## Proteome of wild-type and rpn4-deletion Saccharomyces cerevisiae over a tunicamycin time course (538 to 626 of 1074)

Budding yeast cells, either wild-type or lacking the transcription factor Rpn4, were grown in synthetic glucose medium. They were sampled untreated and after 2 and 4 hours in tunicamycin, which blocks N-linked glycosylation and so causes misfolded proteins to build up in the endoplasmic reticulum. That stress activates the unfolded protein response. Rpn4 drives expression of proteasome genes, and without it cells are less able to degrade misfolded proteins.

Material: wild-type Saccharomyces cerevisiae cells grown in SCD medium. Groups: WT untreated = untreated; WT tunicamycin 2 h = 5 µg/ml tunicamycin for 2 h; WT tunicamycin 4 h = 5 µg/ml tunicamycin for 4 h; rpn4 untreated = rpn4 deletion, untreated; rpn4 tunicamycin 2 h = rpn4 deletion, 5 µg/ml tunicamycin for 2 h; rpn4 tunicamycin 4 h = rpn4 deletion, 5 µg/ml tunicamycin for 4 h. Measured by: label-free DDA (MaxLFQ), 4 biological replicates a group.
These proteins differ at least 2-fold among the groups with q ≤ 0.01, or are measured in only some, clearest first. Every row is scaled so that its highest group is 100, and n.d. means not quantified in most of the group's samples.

- Large ribosomal subunit protein uL6A (RPL9A); WT untreated = 100, WT tunicamycin 2 h = 92, WT tunicamycin 4 h = 55, rpn4 untreated = 73, rpn4 tunicamycin 2 h = 65, rpn4 tunicamycin 4 h = 44
- Small ribosomal subunit protein eS27B (RPS27B/RPS27A); WT untreated = 100, WT tunicamycin 2 h = 93, WT tunicamycin 4 h = 54, rpn4 untreated = 78, rpn4 tunicamycin 2 h = 69, rpn4 tunicamycin 4 h = 48
- FAS1 domain-containing protein YLR001C (YLR001C); WT untreated = 17, WT tunicamycin 2 h = 14, WT tunicamycin 4 h = 100, rpn4 untreated = 12, rpn4 tunicamycin 2 h = 10, rpn4 tunicamycin 4 h = 70
- DNA-directed RNA polymerase III subunit RPC4 (RPC53); WT untreated = 100, WT tunicamycin 2 h = 86, WT tunicamycin 4 h = 27, rpn4 untreated = 75, rpn4 tunicamycin 2 h = 61, rpn4 tunicamycin 4 h = 38
- Ribosome biogenesis protein NSA1 (NSA1); WT untreated = 100, WT tunicamycin 2 h = 85, WT tunicamycin 4 h = 53, rpn4 untreated = 75, rpn4 tunicamycin 2 h = 60, rpn4 tunicamycin 4 h = 44
- Branched-chain-amino-acid aminotransferase, cytosolic (BAT2); WT untreated = 38, WT tunicamycin 2 h = 41, WT tunicamycin 4 h = 50, rpn4 untreated = 100, rpn4 tunicamycin 2 h = 95, rpn4 tunicamycin 4 h = 78
- 25S rRNA (adenine(645)-N(1))-methyltransferase (RRP8); WT untreated = 100, WT tunicamycin 2 h = 84, WT tunicamycin 4 h = 42, rpn4 untreated = 73, rpn4 tunicamycin 2 h = 58, rpn4 tunicamycin 4 h = 39
- Transposon Ty1-PL Gag polyprotein (TY1A-PL/TY1A-LR2/TY1A-ER1/…); WT untreated = 67, WT tunicamycin 2 h = 63, WT tunicamycin 4 h = 23, rpn4 untreated = 100, rpn4 tunicamycin 2 h = 91, rpn4 tunicamycin 4 h = 42
- 26S proteasome regulatory subunit RPN6 (RPN6); WT untreated = 81, WT tunicamycin 2 h = 88, WT tunicamycin 4 h = 100, rpn4 untreated = 48, rpn4 tunicamycin 2 h = 55, rpn4 tunicamycin 4 h = 62
- Pre-rRNA-processing protein ESF1 (ESF1); WT untreated = 100, WT tunicamycin 2 h = 84, WT tunicamycin 4 h = 50, rpn4 untreated = 58, rpn4 tunicamycin 2 h = 51, rpn4 tunicamycin 4 h = 35
- Peptidyl-prolyl cis-trans isomerase FPR2 (FPR2); WT untreated = 40, WT tunicamycin 2 h = 64, WT tunicamycin 4 h = 100, rpn4 untreated = 54, rpn4 tunicamycin 2 h = 77, rpn4 tunicamycin 4 h = 99
- Regulator of ribosome biosynthesis (RRS1); WT untreated = 100, WT tunicamycin 2 h = 78, WT tunicamycin 4 h = 42, rpn4 untreated = 78, rpn4 tunicamycin 2 h = 58, rpn4 tunicamycin 4 h = 38
- Large ribosomal subunit protein eL8B (RPL8B); WT untreated = 100, WT tunicamycin 2 h = 95, WT tunicamycin 4 h = 60, rpn4 untreated = 70, rpn4 tunicamycin 2 h = 68, rpn4 tunicamycin 4 h = 47
- Protein BCH2 (BCH2); WT untreated = 21, WT tunicamycin 2 h = 17, WT tunicamycin 4 h = 100, rpn4 untreated = n.d., rpn4 tunicamycin 2 h = 18, rpn4 tunicamycin 4 h = 38
- ERAD-associated E3 ubiquitin-protein ligase component HRD3 (HRD3); WT untreated = 34, WT tunicamycin 2 h = 50, WT tunicamycin 4 h = 100, rpn4 untreated = 43, rpn4 tunicamycin 2 h = 53, rpn4 tunicamycin 4 h = 80
- ATP-dependent rRNA helicase SPB4 (SPB4); WT untreated = 100, WT tunicamycin 2 h = 83, WT tunicamycin 4 h = 41, rpn4 untreated = 65, rpn4 tunicamycin 2 h = 55, rpn4 tunicamycin 4 h = 39
- Putative nitroreductase HBN1 (HBN1); WT untreated = 27, WT tunicamycin 2 h = 29, WT tunicamycin 4 h = 100, rpn4 untreated = 47, rpn4 tunicamycin 2 h = 12, rpn4 tunicamycin 4 h = 75
- Homocitrate synthase, cytosolic isozyme (LYS20); WT untreated = 100, WT tunicamycin 2 h = 78, WT tunicamycin 4 h = 39, rpn4 untreated = 86, rpn4 tunicamycin 2 h = 80, rpn4 tunicamycin 4 h = 52
- Serine/threonine protein kinase KIN1 (KIN1); WT untreated = 38, WT tunicamycin 2 h = 53, WT tunicamycin 4 h = 100, rpn4 untreated = 64, rpn4 tunicamycin 2 h = 68, rpn4 tunicamycin 4 h = 98
- Respiratory growth induced protein 1 (RGI1); WT untreated = 38, WT tunicamycin 2 h = 25, WT tunicamycin 4 h = 61, rpn4 untreated = 24, rpn4 tunicamycin 2 h = 29, rpn4 tunicamycin 4 h = 100
- Large ribosomal subunit protein uL16 (RPL10); WT untreated = 96, WT tunicamycin 2 h = 100, WT tunicamycin 4 h = 53, rpn4 untreated = 72, rpn4 tunicamycin 2 h = 67, rpn4 tunicamycin 4 h = 44
- Ribosome biogenesis protein SSF1 (SSF1); WT untreated = 100, WT tunicamycin 2 h = 87, WT tunicamycin 4 h = 41, rpn4 untreated = 53, rpn4 tunicamycin 2 h = 58, rpn4 tunicamycin 4 h = 34
- tRNA pseudouridine(38/39) synthase (DEG1); WT untreated = 100, WT tunicamycin 2 h = 85, WT tunicamycin 4 h = 54, rpn4 untreated = 61, rpn4 tunicamycin 2 h = 58, rpn4 tunicamycin 4 h = 37
- Protoplast secreted protein 2 (PST2); WT untreated = 44, WT tunicamycin 2 h = 42, WT tunicamycin 4 h = 87, rpn4 untreated = 56, rpn4 tunicamycin 2 h = 66, rpn4 tunicamycin 4 h = 100
- Large ribosomal subunit protein eL22A (RPL22A); WT untreated = 100, WT tunicamycin 2 h = 88, WT tunicamycin 4 h = 52, rpn4 untreated = 70, rpn4 tunicamycin 2 h = 68, rpn4 tunicamycin 4 h = 46
- DNA-directed RNA polymerase III subunit RPC3 (RPC82); WT untreated = 100, WT tunicamycin 2 h = 83, WT tunicamycin 4 h = 47, rpn4 untreated = 83, rpn4 tunicamycin 2 h = 70, rpn4 tunicamycin 4 h = 47
- ATP-dependent RNA helicase DRS1 (DRS1); WT untreated = 100, WT tunicamycin 2 h = 89, WT tunicamycin 4 h = 55, rpn4 untreated = 68, rpn4 tunicamycin 2 h = 54, rpn4 tunicamycin 4 h = 42
- Phospholipid-transporting ATPase NEO1 (NEO1); WT untreated = 48, WT tunicamycin 2 h = 64, WT tunicamycin 4 h = 100, rpn4 untreated = 54, rpn4 tunicamycin 2 h = 63, rpn4 tunicamycin 4 h = 90
- Large ribosomal subunit protein eL15A (RPL15A); WT untreated = 100, WT tunicamycin 2 h = 92, WT tunicamycin 4 h = 54, rpn4 untreated = 66, rpn4 tunicamycin 2 h = 71, rpn4 tunicamycin 4 h = 43
- Protein phosphatase 1 regulatory subunit SDS22 (SDS22); WT untreated = 46, WT tunicamycin 2 h = 50, WT tunicamycin 4 h = 100, rpn4 untreated = 57, rpn4 tunicamycin 2 h = 67, rpn4 tunicamycin 4 h = 92
- Altered inheritance of mitochondria protein 46, mitochondrial (AIM46); WT untreated = 47, WT tunicamycin 2 h = 43, WT tunicamycin 4 h = 65, rpn4 untreated = 88, rpn4 tunicamycin 2 h = 76, rpn4 tunicamycin 4 h = 100
- Ubiquitin carboxyl-terminal hydrolase 15 (UBP15); WT untreated = 46, WT tunicamycin 2 h = 49, WT tunicamycin 4 h = 100, rpn4 untreated = 55, rpn4 tunicamycin 2 h = 58, rpn4 tunicamycin 4 h = 85
- Adenosine kinase (ADO1); WT untreated = 100, WT tunicamycin 2 h = 96, WT tunicamycin 4 h = 49, rpn4 untreated = 85, rpn4 tunicamycin 2 h = 80, rpn4 tunicamycin 4 h = 52
- Hypoxanthine-guanine phosphoribosyltransferase (HPT1); WT untreated = 100, WT tunicamycin 2 h = 75, WT tunicamycin 4 h = 45, rpn4 untreated = 74, rpn4 tunicamycin 2 h = 65, rpn4 tunicamycin 4 h = 49
- Glyoxalase I (GLO1); WT untreated = 39, WT tunicamycin 2 h = 53, WT tunicamycin 4 h = 70, rpn4 untreated = 84, rpn4 tunicamycin 2 h = 93, rpn4 tunicamycin 4 h = 100
- Glutamate synthase [NADH] (GLT1); WT untreated = 100, WT tunicamycin 2 h = 94, WT tunicamycin 4 h = 63, rpn4 untreated = 64, rpn4 tunicamycin 2 h = 63, rpn4 tunicamycin 4 h = 48
- Myo-inositol transporter 1 (ITR1); WT untreated = 100, WT tunicamycin 2 h = 61, WT tunicamycin 4 h = 46, rpn4 untreated = 86, rpn4 tunicamycin 2 h = 78, rpn4 tunicamycin 4 h = 46
- Uncharacterized protein YBR225W (YBR225W); WT untreated = 16, WT tunicamycin 2 h = 22, WT tunicamycin 4 h = 99, rpn4 untreated = 44, rpn4 tunicamycin 2 h = 35, rpn4 tunicamycin 4 h = 100
- Probable ATP-dependent permease (ADP1); WT untreated = 37, WT tunicamycin 2 h = 58, WT tunicamycin 4 h = 100, rpn4 untreated = 58, rpn4 tunicamycin 2 h = 64, rpn4 tunicamycin 4 h = 92
- Cytoplasmic tRNA 2-thiolation protein 2 (NCS2); WT untreated = 100, WT tunicamycin 2 h = 76, WT tunicamycin 4 h = 20, rpn4 untreated = 76, rpn4 tunicamycin 2 h = 69, rpn4 tunicamycin 4 h = 36
- Membrane-anchored lipid-binding protein SIP3 (SIP3); WT untreated = 25, WT tunicamycin 2 h = 60, WT tunicamycin 4 h = 75, rpn4 untreated = 76, rpn4 tunicamycin 2 h = 96, rpn4 tunicamycin 4 h = 100
- Large ribosomal subunit protein eL22B (RPL22B); WT untreated = 100, WT tunicamycin 2 h = 83, WT tunicamycin 4 h = 41, rpn4 untreated = 63, rpn4 tunicamycin 2 h = 57, rpn4 tunicamycin 4 h = 35
- 2-deoxyglucose-6-phosphate phosphatase 1 (DOG1); WT untreated = n.d., WT tunicamycin 2 h = 28, WT tunicamycin 4 h = 100, rpn4 untreated = n.d., rpn4 tunicamycin 2 h = 28, rpn4 tunicamycin 4 h = 66
- Uncharacterized GTP-binding protein YGR210C (YGR210C); WT untreated = 100, WT tunicamycin 2 h = 87, WT tunicamycin 4 h = 53, rpn4 untreated = 70, rpn4 tunicamycin 2 h = 64, rpn4 tunicamycin 4 h = 46
- Delta(7)-sterol 5(6)-desaturase ERG3 (ERG3); WT untreated = 62, WT tunicamycin 2 h = 48, WT tunicamycin 4 h = 51, rpn4 untreated = 100, rpn4 tunicamycin 2 h = 88, rpn4 tunicamycin 4 h = 91
- Mitochondrial 2-oxodicarboxylate carrier 2 (ODC2); WT untreated = 100, WT tunicamycin 2 h = 87, WT tunicamycin 4 h = 51, rpn4 untreated = 61, rpn4 tunicamycin 2 h = 57, rpn4 tunicamycin 4 h = 42
- Vacuolar protein sorting-associated protein 5 (VPS5); WT untreated = 40, WT tunicamycin 2 h = 58, WT tunicamycin 4 h = 100, rpn4 untreated = 53, rpn4 tunicamycin 2 h = 57, rpn4 tunicamycin 4 h = 79
- Probable kynurenine--oxoglutarate transaminase BNA3 (BNA3); WT untreated = 46, WT tunicamycin 2 h = 55, WT tunicamycin 4 h = 96, rpn4 untreated = 59, rpn4 tunicamycin 2 h = 67, rpn4 tunicamycin 4 h = 100
- 2-isopropylmalate synthase 2, mitochondrial (LEU9); WT untreated = 100, WT tunicamycin 2 h = 91, WT tunicamycin 4 h = 42, rpn4 untreated = 74, rpn4 tunicamycin 2 h = 72, rpn4 tunicamycin 4 h = 46
- Small ribosomal subunit protein uS17B (RPS11B/RPS11A); WT untreated = 94, WT tunicamycin 2 h = 100, WT tunicamycin 4 h = 55, rpn4 untreated = 71, rpn4 tunicamycin 2 h = 70, rpn4 tunicamycin 4 h = 42
- Histone-lysine N-methyltransferase, H3 lysine-36 specific (SET2); WT untreated = 66, WT tunicamycin 2 h = 100, WT tunicamycin 4 h = 13, rpn4 untreated = 36, rpn4 tunicamycin 2 h = 49, rpn4 tunicamycin 4 h = 20
- Putative ATP-dependent RNA helicase ECM32 (ECM32); WT untreated = 41, WT tunicamycin 2 h = 42, WT tunicamycin 4 h = 100, rpn4 untreated = 35, rpn4 tunicamycin 2 h = 41, rpn4 tunicamycin 4 h = 55
- Serine/threonine-protein phosphatase 4 regulatory subunit 3 (PSY2); WT untreated = 100, WT tunicamycin 2 h = 85, WT tunicamycin 4 h = 17, rpn4 untreated = 78, rpn4 tunicamycin 2 h = 83, rpn4 tunicamycin 4 h = 43
- Enoyl-[acyl-carrier-protein] reductase, mitochondrial (ETR1); WT untreated = 48, WT tunicamycin 2 h = 50, WT tunicamycin 4 h = 99, rpn4 untreated = 64, rpn4 tunicamycin 2 h = 71, rpn4 tunicamycin 4 h = 100
- Zinc finger protein MSN4 (MSN4); WT untreated = 74, WT tunicamycin 2 h = 62, WT tunicamycin 4 h = 39, rpn4 untreated = 96, rpn4 tunicamycin 2 h = 100, rpn4 tunicamycin 4 h = 52
- Initiation-specific alpha-1,6-mannosyltransferase (OCH1); WT untreated = 34, WT tunicamycin 2 h = 58, WT tunicamycin 4 h = 100, rpn4 untreated = 46, rpn4 tunicamycin 2 h = 55, rpn4 tunicamycin 4 h = 90
- Large ribosomal subunit protein uL1B (RPL1B/RPL1A); WT untreated = 100, WT tunicamycin 2 h = 91, WT tunicamycin 4 h = 57, rpn4 untreated = 79, rpn4 tunicamycin 2 h = 66, rpn4 tunicamycin 4 h = 47
- Sterol O-acyltransferase 2 (ARE2); WT untreated = 44, WT tunicamycin 2 h = 59, WT tunicamycin 4 h = 100, rpn4 untreated = 45, rpn4 tunicamycin 2 h = 50, rpn4 tunicamycin 4 h = 78
- Plasma membrane iron permease (FTR1); WT untreated = 100, WT tunicamycin 2 h = 79, WT tunicamycin 4 h = n.d., rpn4 untreated = 70, rpn4 tunicamycin 2 h = 69, rpn4 tunicamycin 4 h = 20
- Sorting nexin-4 (SNX4); WT untreated = 37, WT tunicamycin 2 h = 49, WT tunicamycin 4 h = 93, rpn4 untreated = 41, rpn4 tunicamycin 2 h = 56, rpn4 tunicamycin 4 h = 100
- DNA-directed RNA polymerase I subunit RPA190 (RPA190); WT untreated = 100, WT tunicamycin 2 h = 95, WT tunicamycin 4 h = 61, rpn4 untreated = 71, rpn4 tunicamycin 2 h = 59, rpn4 tunicamycin 4 h = 49
- rRNA processing protein RCL1 (RCL1); WT untreated = 100, WT tunicamycin 2 h = 77, WT tunicamycin 4 h = 45, rpn4 untreated = 73, rpn4 tunicamycin 2 h = 60, rpn4 tunicamycin 4 h = 42
- 3',5'-cyclic-nucleotide phosphodiesterase 1 (PDE1); WT untreated = 27, WT tunicamycin 2 h = 30, WT tunicamycin 4 h = 62, rpn4 untreated = 71, rpn4 tunicamycin 2 h = 76, rpn4 tunicamycin 4 h = 100
- tRNA (guanine-N(7)-)-methyltransferase (TRM8); WT untreated = 100, WT tunicamycin 2 h = 87, WT tunicamycin 4 h = 55, rpn4 untreated = 77, rpn4 tunicamycin 2 h = 65, rpn4 tunicamycin 4 h = 46
- Autophagy-related protein 3 (ATG3); WT untreated = n.d., WT tunicamycin 2 h = 20, WT tunicamycin 4 h = 100, rpn4 untreated = 29, rpn4 tunicamycin 2 h = 37, rpn4 tunicamycin 4 h = 84
- Long chronological lifespan protein 2 (LCL2); WT untreated = 37, WT tunicamycin 2 h = 63, WT tunicamycin 4 h = 97, rpn4 untreated = 55, rpn4 tunicamycin 2 h = 65, rpn4 tunicamycin 4 h = 100
- MAP-homologous protein 1 (MHP1); WT untreated = 39, WT tunicamycin 2 h = 53, WT tunicamycin 4 h = 100, rpn4 untreated = 52, rpn4 tunicamycin 2 h = 59, rpn4 tunicamycin 4 h = 90
- Uridine kinase (URK1); WT untreated = 100, WT tunicamycin 2 h = 82, WT tunicamycin 4 h = 27, rpn4 untreated = 66, rpn4 tunicamycin 2 h = 64, rpn4 tunicamycin 4 h = 38
- U3 small nucleolar RNA-associated protein 15 (UTP15); WT untreated = 100, WT tunicamycin 2 h = 84, WT tunicamycin 4 h = 50, rpn4 untreated = 76, rpn4 tunicamycin 2 h = 64, rpn4 tunicamycin 4 h = 49
- Long-chain-fatty-acid--CoA ligase 3 (FAA3); WT untreated = 100, WT tunicamycin 2 h = 74, WT tunicamycin 4 h = 33, rpn4 untreated = 38, rpn4 tunicamycin 2 h = 35, rpn4 tunicamycin 4 h = 20
- 26S proteasome regulatory subunit RPN5 (RPN5); WT untreated = 80, WT tunicamycin 2 h = 83, WT tunicamycin 4 h = 100, rpn4 untreated = 49, rpn4 tunicamycin 2 h = 54, rpn4 tunicamycin 4 h = 67
- UV excision repair protein RAD23 (RAD23); WT untreated = 100, WT tunicamycin 2 h = 97, WT tunicamycin 4 h = 78, rpn4 untreated = 55, rpn4 tunicamycin 2 h = 56, rpn4 tunicamycin 4 h = 49
- U3 small nucleolar RNA-associated protein 16 (BUD21); WT untreated = 100, WT tunicamycin 2 h = 92, WT tunicamycin 4 h = 29, rpn4 untreated = 87, rpn4 tunicamycin 2 h = 61, rpn4 tunicamycin 4 h = 51
- Ribosome biogenesis protein BMS1 (BMS1); WT untreated = 100, WT tunicamycin 2 h = 86, WT tunicamycin 4 h = 43, rpn4 untreated = 64, rpn4 tunicamycin 2 h = 56, rpn4 tunicamycin 4 h = 34
- Nicotinamide mononucleotide adenylyltransferase (POF1); WT untreated = 20, WT tunicamycin 2 h = 26, WT tunicamycin 4 h = 94, rpn4 untreated = 29, rpn4 tunicamycin 2 h = 42, rpn4 tunicamycin 4 h = 100
- S-methyl-5'-thioadenosine phosphorylase (MEU1); WT untreated = 100, WT tunicamycin 2 h = 84, WT tunicamycin 4 h = 51, rpn4 untreated = 75, rpn4 tunicamycin 2 h = 67, rpn4 tunicamycin 4 h = 49
- Large ribosomal subunit protein eL30 (RPL30); WT untreated = 100, WT tunicamycin 2 h = 90, WT tunicamycin 4 h = 50, rpn4 untreated = 66, rpn4 tunicamycin 2 h = 67, rpn4 tunicamycin 4 h = 44
- Adenylyl-sulfate kinase (MET14); WT untreated = 33, WT tunicamycin 2 h = 51, WT tunicamycin 4 h = 97, rpn4 untreated = 61, rpn4 tunicamycin 2 h = 74, rpn4 tunicamycin 4 h = 100
- 13 kDa ribonucleoprotein-associated protein (SNU13); WT untreated = 100, WT tunicamycin 2 h = 89, WT tunicamycin 4 h = 50, rpn4 untreated = 80, rpn4 tunicamycin 2 h = 70, rpn4 tunicamycin 4 h = 46
- Protein GLC8 (GLC8); WT untreated = 45, WT tunicamycin 2 h = 50, WT tunicamycin 4 h = 94, rpn4 untreated = 53, rpn4 tunicamycin 2 h = 67, rpn4 tunicamycin 4 h = 100
- U3 small nucleolar ribonucleoprotein protein LCP5 (LCP5); WT untreated = 100, WT tunicamycin 2 h = 72, WT tunicamycin 4 h = 40, rpn4 untreated = 74, rpn4 tunicamycin 2 h = 58, rpn4 tunicamycin 4 h = 40
- Serine/arginine (SR)-type shuttling mRNA binding protein GBP2 (GBP2); WT untreated = 100, WT tunicamycin 2 h = 85, WT tunicamycin 4 h = 49, rpn4 untreated = 79, rpn4 tunicamycin 2 h = 74, rpn4 tunicamycin 4 h = 49
- Ribosome biogenesis protein 15 (NOP15); WT untreated = 100, WT tunicamycin 2 h = 64, WT tunicamycin 4 h = 18, rpn4 untreated = 56, rpn4 tunicamycin 2 h = 20, rpn4 tunicamycin 4 h = n.d.
- ATP-dependent RNA helicase FAL1 (FAL1); WT untreated = 100, WT tunicamycin 2 h = 61, WT tunicamycin 4 h = 39, rpn4 untreated = 55, rpn4 tunicamycin 2 h = 42, rpn4 tunicamycin 4 h = 22
- Fructose-2,6-bisphosphatase (FBP26); WT untreated = 36, WT tunicamycin 2 h = 50, WT tunicamycin 4 h = 100, rpn4 untreated = 63, rpn4 tunicamycin 2 h = 73, rpn4 tunicamycin 4 h = 99
- rRNA biogenesis protein RRP5 (RRP5); WT untreated = 100, WT tunicamycin 2 h = 97, WT tunicamycin 4 h = 54, rpn4 untreated = 72, rpn4 tunicamycin 2 h = 64, rpn4 tunicamycin 4 h = 50
- Uncharacterized protein YLR257W (YLR257W); WT untreated = 48, WT tunicamycin 2 h = 59, WT tunicamycin 4 h = 96, rpn4 untreated = 60, rpn4 tunicamycin 2 h = 73, rpn4 tunicamycin 4 h = 100
- Degradation in the endoplasmic reticulum protein 1 (DER1); WT untreated = n.d., WT tunicamycin 2 h = 32, WT tunicamycin 4 h = 100, rpn4 untreated = 27, rpn4 tunicamycin 2 h = 43, rpn4 tunicamycin 4 h = 81
- DNA-directed RNA polymerase I subunit RPA12 (RPA12); WT untreated = 100, WT tunicamycin 2 h = 76, WT tunicamycin 4 h = 36, rpn4 untreated = 68, rpn4 tunicamycin 2 h = 58, rpn4 tunicamycin 4 h = 35